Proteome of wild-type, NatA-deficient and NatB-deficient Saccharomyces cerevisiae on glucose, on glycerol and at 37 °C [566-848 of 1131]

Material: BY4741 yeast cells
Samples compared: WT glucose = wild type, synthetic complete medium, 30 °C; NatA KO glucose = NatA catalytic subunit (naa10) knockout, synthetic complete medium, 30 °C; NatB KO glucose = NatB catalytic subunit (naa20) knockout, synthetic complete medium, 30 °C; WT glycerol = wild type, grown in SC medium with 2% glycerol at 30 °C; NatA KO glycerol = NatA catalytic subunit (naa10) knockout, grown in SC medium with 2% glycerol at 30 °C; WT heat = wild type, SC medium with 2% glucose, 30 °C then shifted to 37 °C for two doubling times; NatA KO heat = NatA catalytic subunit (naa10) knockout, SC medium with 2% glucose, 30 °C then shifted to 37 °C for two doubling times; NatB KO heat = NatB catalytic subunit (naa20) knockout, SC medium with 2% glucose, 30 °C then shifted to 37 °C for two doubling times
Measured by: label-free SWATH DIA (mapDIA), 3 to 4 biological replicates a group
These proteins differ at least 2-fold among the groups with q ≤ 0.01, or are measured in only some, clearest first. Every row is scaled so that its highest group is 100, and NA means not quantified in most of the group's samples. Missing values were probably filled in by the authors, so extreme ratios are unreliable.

Id	Description	WT glucose	NatA KO glucose	NatB KO glucose	WT glycerol	NatA KO glycerol	WT heat	NatA KO heat	NatB KO heat
TOS1	Probable circularly permuted 1,3-beta-glucanase TOS1	75	52	100	34	44	22	35	68
CDC21	Thymidylate synthase	74	52	66	91	100	80	40	59
AIM46	Altered inheritance of mitochondria protein 46, mitochondrial	48	47	22	100	90	76	49	48
SHB17	Sedoheptulose 1,7-bisphosphatase	70	66	83	49	46	93	79	100
CBP6	Cytochrome B pre-mRNA-processing protein 6	58	67	74	84	100	31	43	40
MGM1	Dynamin-like GTPase MGM1, mitochondrial	50	41	31	77	100	48	34	28
NOG1	Nucleolar GTP-binding protein 1	99	100	43	36	34	88	55	40
FAA1	Long-chain-fatty-acid--CoA ligase 1	36	27	33	100	71	46	57	50
NUM1	Nuclear migration protein NUM1	45	41	30	100	90	60	65	47
INM1	Inositol monophosphatase 1	79	65	66	31	41	100	71	80
SYP1	Suppressor of yeast profilin deletion	42	43	39	92	100	43	48	42
2/YNR070W/YDR011W		67	62	61	83	31	90	87	100
ERV29	ER-derived vesicles protein ERV29	48	66	50	32	52	51	100	95
AIM21	Altered inheritance of mitochondria protein 21	38	43	42	100	87	45	41	35
AIP1	Actin-interacting protein 1	34	40	36	100	91	47	65	52
SOL2	6-phosphogluconolactonase-like protein 2	32	34	42	100	86	43	41	50
MSS51	Protein MSS51, mitochondrial	48	34	41	76	100	30	34	48
PYC2	Pyruvate carboxylase 2	98	51	44	100	63	77	48	43
ERG11	Lanosterol 14-alpha demethylase CYP51	54	48	46	55	30	84	69	100
PSD1	Phosphatidylserine decarboxylase proenzyme 1, mitochondrial	100	48	73	23	29	70	33	63
3/YPL119C/YOR204W/reverse_YHL030W		78	80	67	44	45	93	100	65
MIC26	MICOS subunit MIC26	63	59	69	94	100	39	46	55
EFM5	Protein-lysine N-methyltransferase EFM5	67	73	100	40	41	63	70	95
PUB1	Nuclear and cytoplasmic polyadenylated RNA-binding protein PUB1	71	91	100	22	35	33	52	61
TRX2	Thioredoxin-2	48	73	100	29	62	36	54	77
NOP53	Ribosome biogenesis protein NOP53	83	100	83	28	41	53	56	42
PEA2	Protein PEA2	87	80	100	49	19	54	38	68
2/YPL273W/YMR321C		61	63	49	43	34	93	100	52
TUM1	Thiosulfate sulfurtransferase TUM1	34	33	44	100	67	45	36	45
2/YDL182W/YDL131W		65	73	39	45	52	77	100	53
KRE33	RNA cytidine acetyltransferase	68	62	38	35	40	86	100	73
2/YLR367W/YJL190C		90	89	100	24	32	49	56	55
AIM9	Altered inheritance of mitochondria protein 9, mitochondrial	38	36	51	86	100	43	45	43
IPP1	Inorganic pyrophosphatase	70	100	96	26	49	48	65	78
RHO5	GTP-binding protein RHO5	45	40	44	100	90	48	42	48
ALT1	Alanine aminotransferase, mitochondrial	53	38	62	100	61	62	41	72
2/YJR148W/YHR208W		46	51	56	63	100	40	47	43
TRP2	Anthranilate synthase component 1	57	58	41	55	50	72	100	45
GET3	ATPase GET3	68	75	77	38	58	69	90	100
UTR4	Enolase-phosphatase E1	60	84	100	26	24	37	43	86
MLC2	Myosin light chain 2	70	73	100	44	36	79	75	70
PDH1	Probable 2-methylcitrate dehydratase	21	20	23	50	100	20	22	34
ARF2	ADP-ribosylation factor 2	65	54	30	87	100	58	41	41
HEM3	Porphobilinogen deaminase	68	69	52	100	67	51	36	37
SDS22	Protein phosphatase 1 regulatory subunit SDS22	42	57	61	77	100	42	52	62
MZM1	Mitochondrial zinc maintenance protein 1, mitochondrial	74	46	100	52	16	36	22	77
STM1	Suppressor protein STM1	57	100	70	17	19	28	26	25
CPR6	Peptidyl-prolyl cis-trans isomerase CPR6	32	37	45	45	36	81	87	100
ARP2	Actin-related protein 2	36	35	35	94	100	52	54	51
GDA1	Guanosine-diphosphatase	83	100	82	27	16	47	35	59
YHM2	Citrate/oxoglutarate carrier protein	100	43	79	70	43	95	50	90
ENT3	Epsin-3	34	35	100	75	31	64	44	82
DYS1	Deoxyhypusine synthase	62	80	59	45	44	80	100	62
SEC63	Protein translocation protein SEC63	68	72	70	32	48	51	88	100
COA1	Cytochrome c oxidase assembly factor 1	50	66	76	16	100	38	29	31
TIF4631	Eukaryotic initiation factor 4F subunit p150	85	100	73	27	33	53	62	57
OTU1	Ubiquitin thioesterase OTU1	60	97	92	90	100	25	56	63
RSM7	Small ribosomal subunit protein uS7m	48	52	48	100	85	35	40	32
VPS21	Vacuolar protein sorting-associated protein 21	37	38	27	75	100	57	79	68
GPD1	Glycerol-3-phosphate dehydrogenase [NAD(+)] 1	29	24	33	73	86	54	52	100
3/YPL119C/YOR204W/YNL112W		82	85	84	15	43	56	76	100
PHB1	Prohibitin-1	37	42	54	83	100	38	42	38
PGM1	Phosphoglucomutase 1	100	74	96	43	29	77	52	83
TPT1	tRNA 2'-phosphotransferase	49	37	61	100	62	59	34	58
ERG1	Squalene epoxidase ERG1	26	43	41	100	41	41	47	89
RPF2	Ribosome biogenesis protein RPF2	90	93	79	46	38	100	85	70
POL30	Proliferating cell nuclear antigen	55	44	56	100	79	61	45	62
EUG1	Protein disulfide-isomerase EUG1	48	37	65	56	70	60	60	100
FRS2	Phenylalanine--tRNA ligase alpha subunit	71	79	100	34	49	54	63	67
2/YJR145C/YHR203C		88	100	77	18	30	32	40	39
PIL1	Sphingolipid long chain base-responsive protein PIL1	45	48	65	84	100	39	43	44
2/YIL074C/YER081W		73	100	72	33	30	59	60	58
TOM7	Mitochondrial import receptor subunit TOM7	54	100	42	96	57	29	27	22
HCR1	Eukaryotic translation initiation factor 3 subunit J	64	75	100	37	38	62	64	66
NCB2	Negative cofactor 2 complex subunit beta	74	72	94	100	98	49	36	68
MLP1	Protein MLP1	48	100	48	24	25	25	80	55
LIA1	Deoxyhypusine hydroxylase	87	72	63	55	36	100	45	42
GPD2	Glycerol-3-phosphate dehydrogenase [NAD(+)] 2, mitochondrial	63	76	54	38	61	79	100	73
SER1	Phosphoserine aminotransferase	77	100	91	31	34	51	74	61
NMA111	Pro-apoptotic serine protease NMA111	73	76	55	34	56	78	100	96
MCK1	Protein kinase MCK1	90	100	81	54	26	46	51	71
VPS13	Intermembrane lipid transfer protein VPS13	44	70	38	34	30	51	100	61
YMR226C	NADP-dependent 3-hydroxy acid dehydrogenase	49	39	53	100	64	64	40	50
APE4	Aspartyl aminopeptidase 4	51	55	61	77	100	34	48	58
UTH1	Probable secreted beta-glucosidase UTH1	55	58	100	28	28	34	55	74
2/YOR293W/YMR230W		78	81	100	27	34	52	66	58
PAF1	RNA polymerase II-associated protein 1	85	81	100	17	50	35	39	61
PCC1	EKC/KEOPS complex subunit PCC1	60	57	100	43	31	49	42	70
RPC10	DNA-directed RNA polymerases I, II, and III subunit RPABC4	67	46	63	88	44	100	49	72
APE3	Aminopeptidase Y	56	67	100	31	56	37	47	58
UBA4	Adenylyltransferase and sulfurtransferase UBA4	35	46	38	81	100	54	64	50
UTP10	U3 small nucleolar RNA-associated protein 10	73	79	46	32	45	74	100	80
SDO1	Ribosome maturation protein SDO1	86	77	84	44	47	100	78	87
GIM5	Prefoldin subunit 5	63	65	100	35	35	49	52	76
RPA135	DNA-directed RNA polymerase I subunit RPA135	75	54	32	52	46	100	89	74
AFG1	Protein AFG1	63	34	42	87	100	53	50	38
SBH1	Protein transport protein SBH1	31	32	42	63	31	100	26	65
GVP36	Protein GVP36	36	45	47	100	90	53	56	56
NUP116	Nucleoporin NUP116/NSP116	51	58	51	100	90	61	56	27
UTP13	U3 small nucleolar RNA-associated protein 13	63	60	32	35	57	100	97	79
PMR1	Calcium-transporting ATPase 1	38	57	43	98	100	59	44	56
RPA190	DNA-directed RNA polymerase I subunit RPA190	79	56	34	59	54	100	83	64
DPM1	Dolichol-phosphate mannosyltransferase	46	34	36	97	100	67	44	66
UNG1	Uracil-DNA glycosylase	83	80	100	29	29	92	83	88
ARB1	ABC transporter ATP-binding protein ARB1	84	100	80	28	35	64	62	79
SUI3	Eukaryotic translation initiation factor 2 subunit beta	71	100	76	35	39	53	76	57
MAE1	NAD-dependent malic enzyme, mitochondrial	100	100	51	30	31	60	57	29
MRP20	Large ribosomal subunit protein uL23m	40	39	39	100	74	37	26	24
4/YML056C/YLR432W/YHR216W/YAR073W		78	52	83	63	50	100	52	94
PTC2	Protein phosphatase 2C homolog 2	61	58	45	100	69	57	37	36
RPS28A	Small ribosomal subunit protein eS28A	63	33	41	100	53	84	62	28
TMA20	Translation machinery-associated protein 20	61	94	100	33	45	46	61	78
ALB1	Ribosome biogenesis protein ALB1	99	100	60	71	27	93	66	35
YCP4	Flavoprotein-like protein YCP4	35	29	35	74	100	42	38	52
DLD2	D-2-hydroxyglutarate--pyruvate transhydrogenase DLD2	45	40	55	100	96	53	50	50
UBC1	Ubiquitin-conjugating enzyme E2 1	54	67	100	45	54	38	49	75
YGL039W	Putative uncharacterized oxidoreductase YGL039W	61	52	100	47	42	55	48	81
2/YIL069C/YER074W		85	100	51	42	45	62	63	28
ARO8	Aromatic/aminoadipate aminotransferase 1	86	94	84	46	43	72	100	79
2/YML026C/YDR450W		75	100	53	46	37	47	38	22
2/YNL162W/YHR141C		67	100	62	41	29	59	66	39
EBP2	rRNA-processing protein EBP2	72	100	71	22	32	45	43	40
RRP5	rRNA biogenesis protein RRP5	89	68	44	67	54	100	93	58
ASN2	Asparagine synthetase [glutamine-hydrolyzing] 2	80	95	65	53	38	87	100	71
PFD1	Prefoldin subunit 1	55	67	100	35	35	66	51	74
GCN1	eIF-2-alpha kinase activator GCN1	61	100	41	39	41	58	87	56
CGI121	EKC/KEOPS complex subunit CGI121	53	49	61	100	66	58	38	59
RSM25	Small ribosomal subunit protein mS23	48	54	62	86	100	42	46	33
APD1	Actin patches distal protein 1	63	49	63	100	70	67	41	72
ENO2	Enolase 2	94	100	88	53	31	96	83	80
YMR124W	Uncharacterized protein YMR124W	46	45	66	100	70	55	33	54
TRA1	SAGA complex/NuA4 acetyltransferase complex subunit TRA1	57	37	23	100	35	38	26	31
2/YPR132W/YGR118W		91	66	46	82	61	100	84	40
YER152C	Uncharacterized protein YER152C	62	49	33	100	58	68	39	35
NOP13	Nucleolar protein 13	81	100	76	46	41	82	95	58
MRP1	Small ribosomal subunit protein mS43	56	70	57	100	95	52	58	47
NEW1	[NU+] prion formation protein 1	81	86	56	44	51	81	100	66
YSA1	ADP-ribose pyrophosphatase	44	42	37	97	100	58	60	45
RSM19	Small ribosomal subunit protein uS19m	64	72	89	96	100	42	75	37
ERG9	Squalene synthase ERG9	57	52	72	35	53	48	49	100
ITR1	Myo-inositol transporter 1	70	99	36	33	31	100	50	37
PRE9	Proteasome subunit alpha type-3	49	37	100	38	43	42	36	59
KAP123	Importin subunit beta-4	66	69	40	52	47	89	100	69
NBA1	Protein NBA1	59	55	100	41	40	31	48	96
KTR3	Probable mannosyltransferase KTR3	58	59	43	91	100	54	66	42
PDI1	Protein disulfide-isomerase	50	65	87	45	71	55	74	100
ADE16	Bifunctional purine biosynthesis protein ADE16	45	44	40	100	93	56	48	57
PTC3	Protein phosphatase 2C homolog 3	49	61	35	100	85	46	56	43
2/YDL191W/YDL136W		77	100	87	28	31	47	52	48
RQC2	Ribosome quality control complex subunit 2	56	58	65	39	48	68	100	79
2/YIL066C/YER070W		100	68	82	34	38	66	51	80
NOP58	Nucleolar protein 58	90	89	65	47	45	98	100	68
PHO86	Inorganic phosphate transporter PHO86	58	76	54	28	46	51	55	100
YRB1	Ran-specific GTPase-activating protein 1	65	61	94	39	47	74	100	100
ACP1	Acyl carrier protein, mitochondrial	27	25	49	100	99	58	59	43
ATP11	Protein ATP11, mitochondrial	38	53	54	100	87	45	54	43
DID4	DOA4-independent degradation protein 4	44	71	69	99	100	41	50	46
RLP7	Ribosome biogenesis protein RLP7	89	100	95	43	43	96	95	62
CAT5	5-demethoxyubiquinone hydroxylase, mitochondrial	36	37	53	74	100	43	40	46
MDM20	N-terminal acetyltransferase B complex subunit MDM20	88	79	55	39	47	79	100	79
COY1	Protein CASP	47	54	44	98	100	47	75	51
CKA1	Casein kinase II subunit alpha	95	100	35	28	42	52	24	30
FIS1	Mitochondrial fission 1 protein	43	38	53	85	100	45	50	55
MIX14	Mitochondrial intermembrane space cysteine motif-containing protein MIX14	22	23	40	74	100	40	46	46
RTN1	Reticulon-like protein 1	44	37	31	100	79	68	59	55
2/YDR516C/YCL040W		24	16	24	100	99	22	31	39
COX17	Cytochrome c oxidase copper chaperone	50	93	100	53	93	35	93	34
2/YDR225W/YBL003C		84	93	100	32	26	34	18	28
TDH2	Glyceraldehyde-3-phosphate dehydrogenase 2	72	100	73	73	68	78	32	60
YOR283W	Broad-specificity phosphatase YOR283W	79	83	90	43	44	96	83	100
2/YGL062W/YBR218C		60	50	42	100	65	67	63	58
NOG2	Nucleolar GTP-binding protein 2	100	91	63	29	28	51	51	53
HEM13	Oxygen-dependent coproporphyrinogen-III oxidase	62	78	100	35	38	46	46	97
YBR053C	Uncharacterized protein YBR053C	42	40	57	66	100	43	52	75
2/YPL171C/YHR179W		65	97	100	32	49	95	95	96
ARP3	Actin-related protein 3	45	51	42	97	100	58	51	60
POL5	rDNA transcriptional regulator POL5	100	79	48	36	56	99	82	82
YCH1	CDC25-like phosphatase YCH1	34	35	47	100	58	36	44	47
HOG1	Mitogen-activated protein kinase HOG1	77	84	45	85	60	86	100	53
SCW10	Probable family 17 glucosidase SCW10	64	55	100	39	46	27	33	62
SRN2	Protein SRN2	62	55	100	52	35	47	39	64
RRF1	Ribosome-recycling factor, mitochondrial	47	64	46	78	100	37	46	45
CLU1	Clustered mitochondria protein 1	87	100	74	46	42	60	95	65
FRD1	Fumarate reductase 1	38	32	53	100	79	69	56	91
MRPL13	Large ribosomal subunit protein mL50	51	63	66	100	81	43	49	37
EMC1	ER membrane protein complex subunit 1	58	100	72	24	50	37	61	92
2/YLL048C/YHL035C		72	74	32	56	68	91	100	52
ELO1	Fatty acid elongase 1	57	51	68	31	39	63	55	100
PNO1	Pre-rRNA-processing protein PNO1	73	100	80	34	35	63	60	39
YPI1	Type 1 phosphatases regulator YPI1	42	33	100	47	36	38	35	41
LAP2	Leucine aminopeptidase 2	39	38	33	56	100	44	54	51
SRP1	Importin subunit alpha	53	63	38	57	78	66	100	54
DPH1	2-(3-amino-3-carboxypropyl)histidine synthase subunit 1	89	100	55	23	23	48	60	52
RET3	Coatomer subunit zeta	64	100	63	27	42	35	38	51
ADE4	Amidophosphoribosyltransferase	64	66	57	51	43	89	100	80
SAR1	Small COPII coat GTPase SAR1	72	100	97	34	59	50	58	100
VTA1	Vacuolar protein sorting-associated protein VTA1	35	34	38	100	78	57	49	43
ERG2	C-8 sterol isomerase ERG2	38	37	44	35	33	49	46	100
4/YOR076C/YGR168C/YER006W/reverse_YER147		75	100	66	19	26	36	42	45
MNN9	Mannan polymerase complexes subunit MNN9	69	69	46	100	89	72	77	51
SEC53	Phosphomannomutase	100	81	92	85	66	78	34	47
GIS2	Zinc finger protein GIS2	62	41	38	100	100	80	76	39
YKT6	Synaptobrevin homolog YKT6	59	78	71	43	63	67	84	100
CAM1	Elongation factor 1-gamma 1	57	48	55	92	100	66	51	65
NOP1	rRNA 2'-O-methyltransferase fibrillarin	71	100	40	34	34	76	50	37
RPL6A	Large ribosomal subunit protein eL6A	90	100	96	27	43	52	57	57
FAT1	Very long-chain fatty acid transport protein	50	34	31	27	33	75	67	100
VAC8	Vacuolar protein 8	49	61	36	77	100	57	72	59
RRS1	Regulator of ribosome biosynthesis	51	73	100	25	22	72	100	97
SDH7	Succinate dehydrogenase assembly factor 3, mitochondrial	42	66	77	25	100	23	39	71
NSP1	Nucleoporin NSP1	54	100	98	28	28	39	46	60
FRA1	Putative Xaa-Pro aminopeptidase FRA1	46	44	32	96	100	54	52	52
PRT1	Eukaryotic translation initiation factor 3 subunit B	84	100	88	38	53	67	84	75
IST2	Increased sodium tolerance protein 2	57	51	43	99	100	75	50	60
RSC4	Chromatin structure-remodeling complex subunit RSC4	93	74	32	98	27	100	85	41
ABD1	mRNA cap guanine-N(7) methyltransferase	58	65	39	58	100	74	98	54
MAG1	DNA-3-methyladenine glycosylase	52	51	100	45	23	44	60	57
BFR2	Protein BFR2	78	100	76	43	48	74	94	58
ILS1	Isoleucine--tRNA ligase, cytoplasmic	94	100	52	29	28	41	44	42
MAK21	Ribosome biogenesis protein MAK21	96	99	51	42	53	71	100	64
UTP23	rRNA-processing protein UTP23	80	100	90	35	35	64	56	82
YPD1	Phosphorelay intermediate protein YPD1	63	57	100	69	65	65	32	73
TKL1	Transketolase 1	100	77	90	72	43	89	63	90
3/YML078W/YDR304C/YDR155C		47	63	96	29	55	33	51	100
2/YML063W/YLR441C		99	100	66	34	42	68	77	52
HNT1	Adenosine 5'-monophosphoramidase HNT1	49	44	41	100	78	78	55	47
2/YGR204W/YBR084W		82	87	64	67	45	100	95	78
OSH2	Oxysterol-binding protein homolog 2	59	62	40	93	100	48	44	47
THR4	Threonine synthase	74	100	78	40	45	68	88	80
RPL26A	Large ribosomal subunit protein uL24A	90	100	96	52	52	75	61	18
ARO2	Chorismate synthase ARO2	80	93	60	59	53	85	100	49
VPH1	V-type proton ATPase subunit a, vacuolar isoform	62	70	39	74	85	89	100	70
GTS1	Protein GTS1	50	80	100	30	30	30	54	77
SDS3	Transcriptional regulatory protein SDS3	64	69	46	100	89	20	55	44
ZWF1	Glucose-6-phosphate 1-dehydrogenase	59	58	100	34	44	39	32	60
BOS1	Protein transport protein BOS1	67	62	43	100	86	90	67	52
GNA1	Glucosamine 6-phosphate N-acetyltransferase	47	50	58	77	100	66	56	60
YML6	Large ribosomal subunit protein uL4m	48	59	79	75	100	37	43	33
RPE1	Ribulose-phosphate 3-epimerase	63	72	100	30	42	38	51	91
CIR2	Probable electron transfer flavoprotein-ubiquinone oxidoreductase, mitochondrial	88	61	94	100	49	88	42	98
GDI1	Rab GDP-dissociation inhibitor	40	43	39	99	100	49	63	49
YLR361C-A	Uncharacterized protein YLR361C-A	38	48	55	71	100	45	58	40
RPP2A	Large ribosomal subunit protein P2A	73	99	100	31	33	54	60	57
HRP1	Nuclear polyadenylated RNA-binding protein 4	74	85	100	36	47	53	60	74
MRH1	Protein MRH1	74	57	60	36	35	85	91	100
RSM26	Small ribosomal subunit protein mS42	49	55	49	100	75	50	51	40
OSH6	Oxysterol-binding protein homolog 6	67	34	43	93	87	100	42	43
MSC7	Putative aldehyde dehydrogenase-like protein YHR039C	45	39	35	100	71	48	42	57
NCL1	Multisite-specific tRNA:(cytosine-C(5))-methyltransferase	77	75	49	75	82	89	100	62
LYS9	Saccharopine dehydrogenase [NADP(+), L-glutamate-forming]	92	73	65	96	54	100	47	60
CYC8	General transcriptional corepressor CYC8	73	87	72	26	100	50	50	77
GNP1	High-affinity glutamine permease	93	74	44	84	68	100	93	32
YHR127W	Uncharacterized protein YHR127W	59	88	100	61	42	44	33	34
2/YKL157W/YHR047C		44	47	46	39	100	36	47	49
NUG1	Nuclear GTP-binding protein NUG1	76	100	85	43	37	65	72	55
NAN1	NET1-associated nuclear protein 1	72	71	38	50	51	91	100	62
TPS3	Trehalose synthase complex regulatory subunit TPS3	49	48	41	100	93	59	53	61
GGC1	Mitochondrial GTP/GDP carrier protein 1	93	67	100	32	30	37	62	38
2/YJL052W/YGR192C		59	100	94	33	36	41	43	74
MDN1	Midasin	87	100	42	47	60	73	85	56
ERG20	Farnesyl pyrophosphate synthase	51	41	47	100	78	66	57	69
ERG26	Sterol-4-alpha-carboxylate 3-dehydrogenase ERG26, decarboxylating	36	36	47	41	36	58	59	100
CNB1	Calcineurin subunit B	37	59	100	46	56	44	36	60
IAH1	Isoamyl acetate-hydrolyzing esterase	51	52	51	100	88	54	43	40
IDH1	Isocitrate dehydrogenase [NAD] subunit 1, mitochondrial	52	56	79	100	64	56	40	55
PRY2	Protein PRY2	40	43	73	67	100	34	51	77
SEC9	Protein transport protein SEC9	57	82	100	28	41	35	48	59
2/YLR043C/YGR209C		41	48	58	95	100	58	58	63
YPR1	Aldehyde reductase YPR1	56	48	89	92	100	68	60	78
RPL22A	Large ribosomal subunit protein eL22A	83	95	100	25	24	24	28	28
RIB5	Riboflavin synthase	36	48	40	100	83	52	71	54
EHT1	Medium-chain fatty acid ethyl ester synthase/esterase 2	100	64	58	79	44	89	44	77
DPL1	Sphingosine-1-phosphate lyase	35	26	25	100	82	72	79	99
SEC14	SEC14 cytosolic factor	76	100	46	33	63	44	54	43
2/YER177W/YDR099W		60	98	100	45	67	40	59	92
SIS1	Protein SIS1	57	66	100	46	45	63	54	81
VAN1	Mannan polymerase I complex VAN1 subunit	65	76	46	84	100	70	90	59
RPF1	Ribosome production factor 1	100	73	100	52	36	81	55	55
HEM4	Uroporphyrinogen-III synthase	87	53	100	66	54	28	40	55
DIM1	Dimethyladenosine transferase	100	99	34	29	51	78	31	32
THR1	Homoserine kinase	64	52	43	83	65	100	93	64
SDA1	Protein SDA1	100	91	36	88	63	95	76	32
RDL2	Thiosulfate sulfurtransferase RDL2, mitochondrial	40	71	76	100	91	54	83	57